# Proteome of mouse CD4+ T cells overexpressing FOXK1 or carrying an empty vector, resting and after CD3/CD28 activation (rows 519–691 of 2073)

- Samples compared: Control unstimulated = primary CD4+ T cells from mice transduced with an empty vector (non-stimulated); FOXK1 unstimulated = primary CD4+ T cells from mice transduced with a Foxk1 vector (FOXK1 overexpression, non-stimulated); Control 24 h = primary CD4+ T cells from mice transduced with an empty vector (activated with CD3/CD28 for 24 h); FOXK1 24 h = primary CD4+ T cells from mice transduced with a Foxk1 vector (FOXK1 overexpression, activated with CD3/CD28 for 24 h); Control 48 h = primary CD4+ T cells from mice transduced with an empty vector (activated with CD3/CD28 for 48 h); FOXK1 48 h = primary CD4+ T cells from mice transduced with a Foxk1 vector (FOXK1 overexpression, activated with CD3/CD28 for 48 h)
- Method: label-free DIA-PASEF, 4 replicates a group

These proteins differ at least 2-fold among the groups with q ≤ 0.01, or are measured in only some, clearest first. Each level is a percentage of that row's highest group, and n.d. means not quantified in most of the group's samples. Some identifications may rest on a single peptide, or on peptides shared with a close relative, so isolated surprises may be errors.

Synpo: Control unstimulated = 33, FOXK1 unstimulated = 31, Control 24 h = 42, FOXK1 24 h = 93, Control 48 h = 43, FOXK1 48 h = 100; Anp32a: Control unstimulated = 100, FOXK1 unstimulated = 85, Control 24 h = 54, FOXK1 24 h = 49, Control 48 h = 41, FOXK1 48 h = 39; Znhit6: Control unstimulated = 40, FOXK1 unstimulated = 40, Control 24 h = 91, FOXK1 24 h = 100, Control 48 h = 88, FOXK1 48 h = 94; Nsd3: Control unstimulated = 100, FOXK1 unstimulated = 77, Control 24 h = 56, FOXK1 24 h = 45, Control 48 h = 52, FOXK1 48 h = 43; Grhpr: Control unstimulated = 92, FOXK1 unstimulated = 100, Control 24 h = 52, FOXK1 24 h = 54, Control 48 h = 40, FOXK1 48 h = 50; Ddx56: Control unstimulated = 49, FOXK1 unstimulated = 51, Control 24 h = 94, FOXK1 24 h = 97, Control 48 h = 100, FOXK1 48 h = 99; Scml4: Control unstimulated = 100, FOXK1 unstimulated = 88, Control 24 h = 29, FOXK1 24 h = 25, Control 48 h = 30, FOXK1 48 h = 22; Stk38: Control unstimulated = 100, FOXK1 unstimulated = 90, Control 24 h = 57, FOXK1 24 h = 50, Control 48 h = 51, FOXK1 48 h = 43; Rrp12: Control unstimulated = 48, FOXK1 unstimulated = 52, Control 24 h = 84, FOXK1 24 h = 90, Control 48 h = 98, FOXK1 48 h = 100; Ublcp1: Control unstimulated = 100, FOXK1 unstimulated = 80, Control 24 h = 55, FOXK1 24 h = 49, Control 48 h = 36, FOXK1 48 h = 35; Fmo5: Control unstimulated = 100, FOXK1 unstimulated = 49, Control 24 h = 56, FOXK1 24 h = 28, Control 48 h = 42, FOXK1 48 h = n.d.; Ncoa2: Control unstimulated = 89, FOXK1 unstimulated = 100, Control 24 h = 50, FOXK1 24 h = 53, Control 48 h = 40, FOXK1 48 h = 52; Slc25a36: Control unstimulated = 20, FOXK1 unstimulated = 23, Control 24 h = 50, FOXK1 24 h = 55, Control 48 h = 77, FOXK1 48 h = 100; Mdh1: Control unstimulated = 100, FOXK1 unstimulated = 96, Control 24 h = 55, FOXK1 24 h = 51, Control 48 h = 43, FOXK1 48 h = 35; Lasp1: Control unstimulated = 100, FOXK1 unstimulated = 93, Control 24 h = 54, FOXK1 24 h = 54, Control 48 h = 46, FOXK1 48 h = 44; Bles03: Control unstimulated = 100, FOXK1 unstimulated = 80, Control 24 h = 55, FOXK1 24 h = 43, Control 48 h = 46, FOXK1 48 h = 38; Slc38a10: Control unstimulated = 42, FOXK1 unstimulated = 42, Control 24 h = 70, FOXK1 24 h = 63, Control 48 h = 100, FOXK1 48 h = 75; Arhgef6: Control unstimulated = 100, FOXK1 unstimulated = 92, Control 24 h = 60, FOXK1 24 h = 53, Control 48 h = 48, FOXK1 48 h = 46; Hexb: Control unstimulated = 100, FOXK1 unstimulated = 98, Control 24 h = 77, FOXK1 24 h = 63, Control 48 h = 48, FOXK1 48 h = 41; Prrc2b: Control unstimulated = 47, FOXK1 unstimulated = 40, Control 24 h = 92, FOXK1 24 h = 90, Control 48 h = 100, FOXK1 48 h = 94; Tfb2m: Control unstimulated = 36, FOXK1 unstimulated = 30, Control 24 h = 79, FOXK1 24 h = 76, Control 48 h = 100, FOXK1 48 h = 86; Pclaf: Control unstimulated = 75, FOXK1 unstimulated = 100, Control 24 h = 38, FOXK1 24 h = 50, Control 48 h = 35, FOXK1 48 h = 43; Postn: Control unstimulated = 100, FOXK1 unstimulated = 84, Control 24 h = 73, FOXK1 24 h = 39, Control 48 h = 41, FOXK1 48 h = 33; Cdca3: Control unstimulated = 79, FOXK1 unstimulated = 100, Control 24 h = 47, FOXK1 24 h = 60, Control 48 h = 37, FOXK1 48 h = 48; Pym1: Control unstimulated = 91, FOXK1 unstimulated = 100, Control 24 h = 49, FOXK1 24 h = 58, Control 48 h = 43, FOXK1 48 h = 50; Grap: Control unstimulated = 52, FOXK1 unstimulated = 42, Control 24 h = 100, FOXK1 24 h = 72, Control 48 h = 81, FOXK1 48 h = 50; Adpgk: Control unstimulated = 41, FOXK1 unstimulated = 44, Control 24 h = 71, FOXK1 24 h = 74, Control 48 h = 81, FOXK1 48 h = 100; Acat2: Control unstimulated = 100, FOXK1 unstimulated = 94, Control 24 h = 47, FOXK1 24 h = 52, Control 48 h = 42, FOXK1 48 h = 50; Vkorc1l1: Control unstimulated = 35, FOXK1 unstimulated = 50, Control 24 h = 74, FOXK1 24 h = 80, Control 48 h = 79, FOXK1 48 h = 100.
Fam107b: Control unstimulated = 100, FOXK1 unstimulated = 95, Control 24 h = 48, FOXK1 24 h = 48, Control 48 h = 60, FOXK1 48 h = 39; Bcap29: Control unstimulated = 50, FOXK1 unstimulated = 43, Control 24 h = 89, FOXK1 24 h = 70, Control 48 h = 100, FOXK1 48 h = 83; Mars2: Control unstimulated = 38, FOXK1 unstimulated = 42, Control 24 h = 62, FOXK1 24 h = 64, Control 48 h = 98, FOXK1 48 h = 100; Syne2: Control unstimulated = 100, FOXK1 unstimulated = 76, Control 24 h = 40, FOXK1 24 h = 25, Control 48 h = 30, FOXK1 48 h = 31; Il13: Control unstimulated = n.d., FOXK1 unstimulated = n.d., Control 24 h = 42, FOXK1 24 h = 48, Control 48 h = 100, FOXK1 48 h = 80; Cyth1: Control unstimulated = 100, FOXK1 unstimulated = 82, Control 24 h = 60, FOXK1 24 h = 49, Control 48 h = 53, FOXK1 48 h = 37; Mmut: Control unstimulated = 61, FOXK1 unstimulated = 41, Control 24 h = 83, FOXK1 24 h = 55, Control 48 h = 100, FOXK1 48 h = 59; Ifih1: Control unstimulated = 43, FOXK1 unstimulated = 46, Control 24 h = 79, FOXK1 24 h = 100, Control 48 h = 69, FOXK1 48 h = 99; Clptm1l: Control unstimulated = 36, FOXK1 unstimulated = 42, Control 24 h = 81, FOXK1 24 h = 85, Control 48 h = 82, FOXK1 48 h = 100; Nagpa: Control unstimulated = 42, FOXK1 unstimulated = 44, Control 24 h = 70, FOXK1 24 h = 82, Control 48 h = 99, FOXK1 48 h = 100; Serpinb1a: Control unstimulated = 28, FOXK1 unstimulated = 100, Control 24 h = 24, FOXK1 24 h = 62, Control 48 h = 34, FOXK1 48 h = 66; Tmem214: Control unstimulated = 48, FOXK1 unstimulated = 52, Control 24 h = 71, FOXK1 24 h = 83, Control 48 h = 88, FOXK1 48 h = 100; Pofut2: Control unstimulated = 28, FOXK1 unstimulated = 24, Control 24 h = 44, FOXK1 24 h = 58, Control 48 h = 71, FOXK1 48 h = 100; Ncaph: Control unstimulated = 100, FOXK1 unstimulated = 97, Control 24 h = 61, FOXK1 24 h = 55, Control 48 h = 53, FOXK1 48 h = 48; Dhps: Control unstimulated = 42, FOXK1 unstimulated = 46, Control 24 h = 82, FOXK1 24 h = 95, Control 48 h = 98, FOXK1 48 h = 100; Calhm2: Control unstimulated = 35, FOXK1 unstimulated = 49, Control 24 h = 48, FOXK1 24 h = 87, Control 48 h = 70, FOXK1 48 h = 100; Arhgap18: Control unstimulated = 96, FOXK1 unstimulated = 100, Control 24 h = 50, FOXK1 24 h = 56, Control 48 h = 42, FOXK1 48 h = 47; Cript: Control unstimulated = 100, FOXK1 unstimulated = 73, Control 24 h = 65, FOXK1 24 h = 38, Control 48 h = 33, FOXK1 48 h = 15; Mrm3: Control unstimulated = 47, FOXK1 unstimulated = 41, Control 24 h = 82, FOXK1 24 h = 77, Control 48 h = 100, FOXK1 48 h = 81; Abi3: Control unstimulated = 100, FOXK1 unstimulated = 89, Control 24 h = 53, FOXK1 24 h = 50, Control 48 h = 41, FOXK1 48 h = 41; Rbpj: Control unstimulated = 48, FOXK1 unstimulated = 43, Control 24 h = 89, FOXK1 24 h = 100, Control 48 h = 95, FOXK1 48 h = 95; Utp23: Control unstimulated = 35, FOXK1 unstimulated = 35, Control 24 h = 63, FOXK1 24 h = 68, Control 48 h = 79, FOXK1 48 h = 100; Scp2: Control unstimulated = 100, FOXK1 unstimulated = 86, Control 24 h = 72, FOXK1 24 h = 40, Control 48 h = 55, FOXK1 48 h = 30; Emc7: Control unstimulated = 40, FOXK1 unstimulated = 46, Control 24 h = 75, FOXK1 24 h = 85, Control 48 h = 100, FOXK1 48 h = 93; Itpr1: Control unstimulated = 48, FOXK1 unstimulated = 52, Control 24 h = 70, FOXK1 24 h = 68, Control 48 h = 100, FOXK1 48 h = 94; Lsg1: Control unstimulated = 43, FOXK1 unstimulated = 38, Control 24 h = 80, FOXK1 24 h = 87, Control 48 h = 95, FOXK1 48 h = 100; Abcd3: Control unstimulated = 38, FOXK1 unstimulated = 46, Control 24 h = 73, FOXK1 24 h = 71, Control 48 h = 100, FOXK1 48 h = 97; Gbp3: Control unstimulated = 100, FOXK1 unstimulated = 79, Control 24 h = 53, FOXK1 24 h = 59, Control 48 h = 37, FOXK1 48 h = 44; Slc39a6: Control unstimulated = 38, FOXK1 unstimulated = 32, Control 24 h = 57, FOXK1 24 h = 60, Control 48 h = 80, FOXK1 48 h = 100.
Tf: Control unstimulated = 19, FOXK1 unstimulated = 18, Control 24 h = 50, FOXK1 24 h = 62, Control 48 h = 100, FOXK1 48 h = 76; Cc2d1b: Control unstimulated = 100, FOXK1 unstimulated = 83, Control 24 h = 64, FOXK1 24 h = 50, Control 48 h = 47, FOXK1 48 h = 38; Pkp4: Control unstimulated = 30, FOXK1 unstimulated = 28, Control 24 h = 75, FOXK1 24 h = 100, Control 48 h = 73, FOXK1 48 h = 89; Kct2: Control unstimulated = 28, FOXK1 unstimulated = 38, Control 24 h = 74, FOXK1 24 h = 70, Control 48 h = 100, FOXK1 48 h = 79; Nqo2: Control unstimulated = 100, FOXK1 unstimulated = 73, Control 24 h = 37, FOXK1 24 h = 41, Control 48 h = 27, FOXK1 48 h = 31; Rnf4: Control unstimulated = 17, FOXK1 unstimulated = 30, Control 24 h = 68, FOXK1 24 h = 100, Control 48 h = 95, FOXK1 48 h = 90; Ccdc137: Control unstimulated = 41, FOXK1 unstimulated = 47, Control 24 h = 76, FOXK1 24 h = 87, Control 48 h = 95, FOXK1 48 h = 100; Agpat5: Control unstimulated = 46, FOXK1 unstimulated = 44, Control 24 h = 77, FOXK1 24 h = 80, Control 48 h = 100, FOXK1 48 h = 94; Nudt16: Control unstimulated = 85, FOXK1 unstimulated = 100, Control 24 h = 55, FOXK1 24 h = 58, Control 48 h = 34, FOXK1 48 h = 29; Faf1: Control unstimulated = 100, FOXK1 unstimulated = 95, Control 24 h = 47, FOXK1 24 h = 48, Control 48 h = 50, FOXK1 48 h = 48; Cd3d: Control unstimulated = 100, FOXK1 unstimulated = 85, Control 24 h = 65, FOXK1 24 h = 47, Control 48 h = 47, FOXK1 48 h = 30; Ncapd2: Control unstimulated = 99, FOXK1 unstimulated = 100, Control 24 h = 59, FOXK1 24 h = 54, Control 48 h = 53, FOXK1 48 h = 48; Il21r: Control unstimulated = 49, FOXK1 unstimulated = 39, Control 24 h = 66, FOXK1 24 h = 81, Control 48 h = 82, FOXK1 48 h = 100; Nudt14: Control unstimulated = 91, FOXK1 unstimulated = 100, Control 24 h = 56, FOXK1 24 h = 51, Control 48 h = 38, FOXK1 48 h = 38; Kdm4b: Control unstimulated = 100, FOXK1 unstimulated = 88, Control 24 h = 52, FOXK1 24 h = 40, Control 48 h = 38, FOXK1 48 h = 35; Pkn1: Control unstimulated = 96, FOXK1 unstimulated = 100, Control 24 h = 52, FOXK1 24 h = 52, Control 48 h = 44, FOXK1 48 h = 51; Hyou1: Control unstimulated = 39, FOXK1 unstimulated = 37, Control 24 h = 82, FOXK1 24 h = 69, Control 48 h = 100, FOXK1 48 h = 68; Max: Control unstimulated = 100, FOXK1 unstimulated = 89, Control 24 h = 63, FOXK1 24 h = 55, Control 48 h = 39, FOXK1 48 h = 28; Hsph1: Control unstimulated = 43, FOXK1 unstimulated = 56, Control 24 h = 69, FOXK1 24 h = 95, Control 48 h = 84, FOXK1 48 h = 100; Glrx2: Control unstimulated = 31, FOXK1 unstimulated = 31, Control 24 h = 61, FOXK1 24 h = 63, Control 48 h = 92, FOXK1 48 h = 100; Ccnb1: Control unstimulated = 42, FOXK1 unstimulated = 67, Control 24 h = 62, FOXK1 24 h = 100, Control 48 h = 62, FOXK1 48 h = 93; Cmtr2: Control unstimulated = 16, FOXK1 unstimulated = 22, Control 24 h = 42, FOXK1 24 h = 65, Control 48 h = 66, FOXK1 48 h = 100; Sdad1: Control unstimulated = 42, FOXK1 unstimulated = 43, Control 24 h = 100, FOXK1 24 h = 99, Control 48 h = 92, FOXK1 48 h = 88; Psmb10: Control unstimulated = 100, FOXK1 unstimulated = 89, Control 24 h = 50, FOXK1 24 h = 49, Control 48 h = 44, FOXK1 48 h = 36; Hivep2: Control unstimulated = 72, FOXK1 unstimulated = 100, Control 24 h = 28, FOXK1 24 h = 44, Control 48 h = 33, FOXK1 48 h = 37; Acsf2: Control unstimulated = 100, FOXK1 unstimulated = 75, Control 24 h = 71, FOXK1 24 h = 45, Control 48 h = 68, FOXK1 48 h = 45; Znhit2: Control unstimulated = 39, FOXK1 unstimulated = 46, Control 24 h = 80, FOXK1 24 h = 100, Control 48 h = 82, FOXK1 48 h = 87; Smcr8: Control unstimulated = 33, FOXK1 unstimulated = 47, Control 24 h = 64, FOXK1 24 h = 88, Control 48 h = 73, FOXK1 48 h = 100; Il22/Il22b: Control unstimulated = n.d., FOXK1 unstimulated = n.d., Control 24 h = 31, FOXK1 24 h = 26, Control 48 h = n.d., FOXK1 48 h = 100.
Crip1: Control unstimulated = 100, FOXK1 unstimulated = 100, Control 24 h = 56, FOXK1 24 h = 54, Control 48 h = 38, FOXK1 48 h = 38; Nmral1: Control unstimulated = 100, FOXK1 unstimulated = 93, Control 24 h = 53, FOXK1 24 h = 47, Control 48 h = 45, FOXK1 48 h = 42; Abhd17b: Control unstimulated = 38, FOXK1 unstimulated = 40, Control 24 h = 52, FOXK1 24 h = 66, Control 48 h = 78, FOXK1 48 h = 100; Atpsckmt: Control unstimulated = 28, FOXK1 unstimulated = 28, Control 24 h = 65, FOXK1 24 h = 45, Control 48 h = 100, FOXK1 48 h = 53; Bcl9l: Control unstimulated = 90, FOXK1 unstimulated = 100, Control 24 h = 45, FOXK1 24 h = 51, Control 48 h = 31, FOXK1 48 h = 44; Slc20a1: Control unstimulated = 41, FOXK1 unstimulated = 32, Control 24 h = 70, FOXK1 24 h = 67, Control 48 h = 100, FOXK1 48 h = 71; Tmem163: Control unstimulated = n.d., FOXK1 unstimulated = n.d., Control 24 h = 23, FOXK1 24 h = 35, Control 48 h = 55, FOXK1 48 h = 100; Gldc: Control unstimulated = n.d., FOXK1 unstimulated = n.d., Control 24 h = n.d., FOXK1 24 h = 27, Control 48 h = 26, FOXK1 48 h = 100; Pdk1: Control unstimulated = 100, FOXK1 unstimulated = 91, Control 24 h = 76, FOXK1 24 h = 50, Control 48 h = 56, FOXK1 48 h = 36; Ctsb: Control unstimulated = 100, FOXK1 unstimulated = 95, Control 24 h = 43, FOXK1 24 h = 61, Control 48 h = 41, FOXK1 48 h = 55; Gap43: Control unstimulated = n.d., FOXK1 unstimulated = n.d., Control 24 h = 19, FOXK1 24 h = 14, Control 48 h = 100, FOXK1 48 h = 77; Letmd1: Control unstimulated = 48, FOXK1 unstimulated = 41, Control 24 h = 77, FOXK1 24 h = 52, Control 48 h = 100, FOXK1 48 h = 69; Uap1l1: Control unstimulated = 84, FOXK1 unstimulated = 100, Control 24 h = 51, FOXK1 24 h = 54, Control 48 h = 36, FOXK1 48 h = 45; Cox7a2l: Control unstimulated = 36, FOXK1 unstimulated = 31, Control 24 h = 92, FOXK1 24 h = 76, Control 48 h = 100, FOXK1 48 h = 61; Cldnd1: Control unstimulated = 35, FOXK1 unstimulated = 33, Control 24 h = 74, FOXK1 24 h = 78, Control 48 h = 76, FOXK1 48 h = 100; Mvd: Control unstimulated = 100, FOXK1 unstimulated = 76, Control 24 h = 56, FOXK1 24 h = 40, Control 48 h = 44, FOXK1 48 h = 35; Ptma: Control unstimulated = 100, FOXK1 unstimulated = 78, Control 24 h = 61, FOXK1 24 h = 43, Control 48 h = 39, FOXK1 48 h = 21; Epn2: Control unstimulated = n.d., FOXK1 unstimulated = 13, Control 24 h = 32, FOXK1 24 h = 45, Control 48 h = 100, FOXK1 48 h = 92; Abhd2: Control unstimulated = n.d., FOXK1 unstimulated = 24, Control 24 h = 91, FOXK1 24 h = 100, Control 48 h = 87, FOXK1 48 h = 58; Ttc7a: Control unstimulated = 100, FOXK1 unstimulated = 88, Control 24 h = 55, FOXK1 24 h = 52, Control 48 h = 44, FOXK1 48 h = 51; Hmgb2: Control unstimulated = 100, FOXK1 unstimulated = 98, Control 24 h = 57, FOXK1 24 h = 62, Control 48 h = 48, FOXK1 48 h = 45; Pold1: Control unstimulated = 90, FOXK1 unstimulated = 100, Control 24 h = 51, FOXK1 24 h = 51, Control 48 h = 47, FOXK1 48 h = 45; Polr1c: Control unstimulated = 41, FOXK1 unstimulated = 37, Control 24 h = 74, FOXK1 24 h = 93, Control 48 h = 86, FOXK1 48 h = 100; Golt1b: Control unstimulated = 37, FOXK1 unstimulated = 36, Control 24 h = 62, FOXK1 24 h = 67, Control 48 h = 76, FOXK1 48 h = 100; Timmdc1: Control unstimulated = 41, FOXK1 unstimulated = 53, Control 24 h = 86, FOXK1 24 h = 100, Control 48 h = 98, FOXK1 48 h = 100; Hacl1: Control unstimulated = 100, FOXK1 unstimulated = 79, Control 24 h = 71, FOXK1 24 h = 40, Control 48 h = 49, FOXK1 48 h = 35; Fcho1: Control unstimulated = 100, FOXK1 unstimulated = 97, Control 24 h = 46, FOXK1 24 h = 50, Control 48 h = 46, FOXK1 48 h = 61; Tcf3: Control unstimulated = 100, FOXK1 unstimulated = 66, Control 24 h = 79, FOXK1 24 h = 54, Control 48 h = 63, FOXK1 48 h = 26; Kcnn4: Control unstimulated = 53, FOXK1 unstimulated = 37, Control 24 h = 100, FOXK1 24 h = 73, Control 48 h = 99, FOXK1 48 h = 75.
Acox3: Control unstimulated = 100, FOXK1 unstimulated = 84, Control 24 h = 71, FOXK1 24 h = 48, Control 48 h = 48, FOXK1 48 h = 42; Mapre2: Control unstimulated = 41, FOXK1 unstimulated = 41, Control 24 h = 90, FOXK1 24 h = 84, Control 48 h = 90, FOXK1 48 h = 100; Enah: Control unstimulated = 100, FOXK1 unstimulated = 76, Control 24 h = 25, FOXK1 24 h = 19, Control 48 h = n.d., FOXK1 48 h = n.d.; Sdcbp: Control unstimulated = 32, FOXK1 unstimulated = 49, Control 24 h = 60, FOXK1 24 h = 76, Control 48 h = 83, FOXK1 48 h = 100; Lmnb1: Control unstimulated = 100, FOXK1 unstimulated = 92, Control 24 h = 67, FOXK1 24 h = 60, Control 48 h = 53, FOXK1 48 h = 47; Akap12: Control unstimulated = 98, FOXK1 unstimulated = 100, Control 24 h = 28, FOXK1 24 h = 33, Control 48 h = 30, FOXK1 48 h = 28; Eef2k: Control unstimulated = 92, FOXK1 unstimulated = 100, Control 24 h = 32, FOXK1 24 h = 33, Control 48 h = 29, FOXK1 48 h = 47; Ccne2: Control unstimulated = 26, FOXK1 unstimulated = 30, Control 24 h = 58, FOXK1 24 h = 96, Control 48 h = 65, FOXK1 48 h = 100; Arl2bp: Control unstimulated = 100, FOXK1 unstimulated = 97, Control 24 h = 57, FOXK1 24 h = 47, Control 48 h = 43, FOXK1 48 h = 39; Vma12: Control unstimulated = 32, FOXK1 unstimulated = 33, Control 24 h = 64, FOXK1 24 h = 89, Control 48 h = 78, FOXK1 48 h = 100; Abhd11: Control unstimulated = 42, FOXK1 unstimulated = 46, Control 24 h = 75, FOXK1 24 h = 81, Control 48 h = 95, FOXK1 48 h = 100; Tefm: Control unstimulated = 49, FOXK1 unstimulated = 42, Control 24 h = 79, FOXK1 24 h = 67, Control 48 h = 100, FOXK1 48 h = 79; Cdkn2aip: Control unstimulated = 100, FOXK1 unstimulated = 81, Control 24 h = 74, FOXK1 24 h = 56, Control 48 h = 57, FOXK1 48 h = 46; Csk: Control unstimulated = 93, FOXK1 unstimulated = 100, Control 24 h = 59, FOXK1 24 h = 58, Control 48 h = 43, FOXK1 48 h = 51; Ccne1: Control unstimulated = 39, FOXK1 unstimulated = 35, Control 24 h = 62, FOXK1 24 h = 83, Control 48 h = 76, FOXK1 48 h = 100; Il2rg: Control unstimulated = 43, FOXK1 unstimulated = 47, Control 24 h = 77, FOXK1 24 h = 93, Control 48 h = 100, FOXK1 48 h = 100; Mterf3: Control unstimulated = 33, FOXK1 unstimulated = 39, Control 24 h = 71, FOXK1 24 h = 80, Control 48 h = 100, FOXK1 48 h = 89; Arl8a: Control unstimulated = 38, FOXK1 unstimulated = 49, Control 24 h = 51, FOXK1 24 h = 74, Control 48 h = 68, FOXK1 48 h = 100; Icam1: Control unstimulated = 39, FOXK1 unstimulated = 41, Control 24 h = 88, FOXK1 24 h = 100, Control 48 h = 92, FOXK1 48 h = 97; Tk1: Control unstimulated = 91, FOXK1 unstimulated = 100, Control 24 h = 43, FOXK1 24 h = 46, Control 48 h = 65, FOXK1 48 h = 66; Adarb1: Control unstimulated = 35, FOXK1 unstimulated = 39, Control 24 h = 49, FOXK1 24 h = 62, Control 48 h = 81, FOXK1 48 h = 100; Slfn2: Control unstimulated = 39, FOXK1 unstimulated = 44, Control 24 h = 100, FOXK1 24 h = 84, Control 48 h = 64, FOXK1 48 h = 58; Msn: Control unstimulated = 100, FOXK1 unstimulated = 97, Control 24 h = 58, FOXK1 24 h = 69, Control 48 h = 48, FOXK1 48 h = 57; Ddx49: Control unstimulated = 43, FOXK1 unstimulated = 52, Control 24 h = 95, FOXK1 24 h = 100, Control 48 h = 87, FOXK1 48 h = 86; Prkcq: Control unstimulated = 100, FOXK1 unstimulated = 83, Control 24 h = 58, FOXK1 24 h = 45, Control 48 h = 50, FOXK1 48 h = 37; Sh3kbp1: Control unstimulated = 100, FOXK1 unstimulated = 95, Control 24 h = 61, FOXK1 24 h = 64, Control 48 h = 48, FOXK1 48 h = 54; Gpam: Control unstimulated = 39, FOXK1 unstimulated = 39, Control 24 h = 72, FOXK1 24 h = 82, Control 48 h = 100, FOXK1 48 h = 99; Dek: Control unstimulated = 100, FOXK1 unstimulated = 97, Control 24 h = 63, FOXK1 24 h = 53, Control 48 h = 42, FOXK1 48 h = 33; Slc39a7: Control unstimulated = 36, FOXK1 unstimulated = 42, Control 24 h = 60, FOXK1 24 h = 73, Control 48 h = 69, FOXK1 48 h = 100.
Mtr: Control unstimulated = 43, FOXK1 unstimulated = 48, Control 24 h = 85, FOXK1 24 h = 100, Control 48 h = 83, FOXK1 48 h = 90; Gls: Control unstimulated = 47, FOXK1 unstimulated = 44, Control 24 h = 77, FOXK1 24 h = 73, Control 48 h = 100, FOXK1 48 h = 97; Ccl5: Control unstimulated = n.d., FOXK1 unstimulated = n.d., Control 24 h = 21, FOXK1 24 h = n.d., Control 48 h = 100, FOXK1 48 h = 39; Dhrsx: Control unstimulated = 40, FOXK1 unstimulated = 43, Control 24 h = 69, FOXK1 24 h = 76, Control 48 h = 92, FOXK1 48 h = 100; Foxn3: Control unstimulated = 100, FOXK1 unstimulated = 77, Control 24 h = 43, FOXK1 24 h = 47, Control 48 h = 28, FOXK1 48 h = 22; Ngly1: Control unstimulated = 92, FOXK1 unstimulated = 100, Control 24 h = 50, FOXK1 24 h = 52, Control 48 h = 45, FOXK1 48 h = 49; Selenok: Control unstimulated = 36, FOXK1 unstimulated = 37, Control 24 h = 72, FOXK1 24 h = 80, Control 48 h = 100, FOXK1 48 h = 86; Pitpnc1: Control unstimulated = 100, FOXK1 unstimulated = 77, Control 24 h = 47, FOXK1 24 h = 43, Control 48 h = 46, FOXK1 48 h = 37; Ldlrap1: Control unstimulated = 64, FOXK1 unstimulated = 100, Control 24 h = 42, FOXK1 24 h = 49, Control 48 h = 36, FOXK1 48 h = 43; Ldhb: Control unstimulated = 91, FOXK1 unstimulated = 100, Control 24 h = 57, FOXK1 24 h = 56, Control 48 h = 43, FOXK1 48 h = 44; Chchd10: Control unstimulated = 28, FOXK1 unstimulated = 70, Control 24 h = 27, FOXK1 24 h = 55, Control 48 h = 27, FOXK1 48 h = 100; Mical1: Control unstimulated = 100, FOXK1 unstimulated = 75, Control 24 h = 59, FOXK1 24 h = 49, Control 48 h = 53, FOXK1 48 h = 52; Sema4d: Control unstimulated = 100, FOXK1 unstimulated = 93, Control 24 h = 45, FOXK1 24 h = 45, Control 48 h = 62, FOXK1 48 h = 63; Wasf2: Control unstimulated = 100, FOXK1 unstimulated = 85, Control 24 h = 54, FOXK1 24 h = 37, Control 48 h = 32, FOXK1 48 h = 22; Tmco1: Control unstimulated = 41, FOXK1 unstimulated = 45, Control 24 h = 73, FOXK1 24 h = 76, Control 48 h = 100, FOXK1 48 h = 100; Kctd12: Control unstimulated = 70, FOXK1 unstimulated = 100, Control 24 h = 60, FOXK1 24 h = 52, Control 48 h = 37, FOXK1 48 h = 20; Uap1: Control unstimulated = 42, FOXK1 unstimulated = 54, Control 24 h = 60, FOXK1 24 h = 92, Control 48 h = 59, FOXK1 48 h = 100; Mpst: Control unstimulated = 100, FOXK1 unstimulated = 90, Control 24 h = 56, FOXK1 24 h = 46, Control 48 h = 49, FOXK1 48 h = 47; Rpf2: Control unstimulated = 49, FOXK1 unstimulated = 49, Control 24 h = 91, FOXK1 24 h = 94, Control 48 h = 99, FOXK1 48 h = 100; Acap2: Control unstimulated = 93, FOXK1 unstimulated = 100, Control 24 h = 66, FOXK1 24 h = 66, Control 48 h = 48, FOXK1 48 h = 57; Abhd5: Control unstimulated = 25, FOXK1 unstimulated = 31, Control 24 h = 44, FOXK1 24 h = 77, Control 48 h = 68, FOXK1 48 h = 100; Isg20: Control unstimulated = 100, FOXK1 unstimulated = 78, Control 24 h = 68, FOXK1 24 h = 56, Control 48 h = 39, FOXK1 48 h = 40; Gpd2: Control unstimulated = 39, FOXK1 unstimulated = 38, Control 24 h = 71, FOXK1 24 h = 58, Control 48 h = 100, FOXK1 48 h = 72; Themis: Control unstimulated = 100, FOXK1 unstimulated = 86, Control 24 h = 61, FOXK1 24 h = 47, Control 48 h = 57, FOXK1 48 h = 44; Tsr1: Control unstimulated = 49, FOXK1 unstimulated = 56, Control 24 h = 85, FOXK1 24 h = 100, Control 48 h = 98, FOXK1 48 h = 97; Samd1: Control unstimulated = 100, FOXK1 unstimulated = 74, Control 24 h = 41, FOXK1 24 h = 41, Control 48 h = 32, FOXK1 48 h = 38; Tbxa2r: Control unstimulated = 64, FOXK1 unstimulated = 100, Control 24 h = 31, FOXK1 24 h = 46, Control 48 h = 22, FOXK1 48 h = 27; Emc2: Control unstimulated = 49, FOXK1 unstimulated = 51, Control 24 h = 85, FOXK1 24 h = 85, Control 48 h = 100, FOXK1 48 h = 94.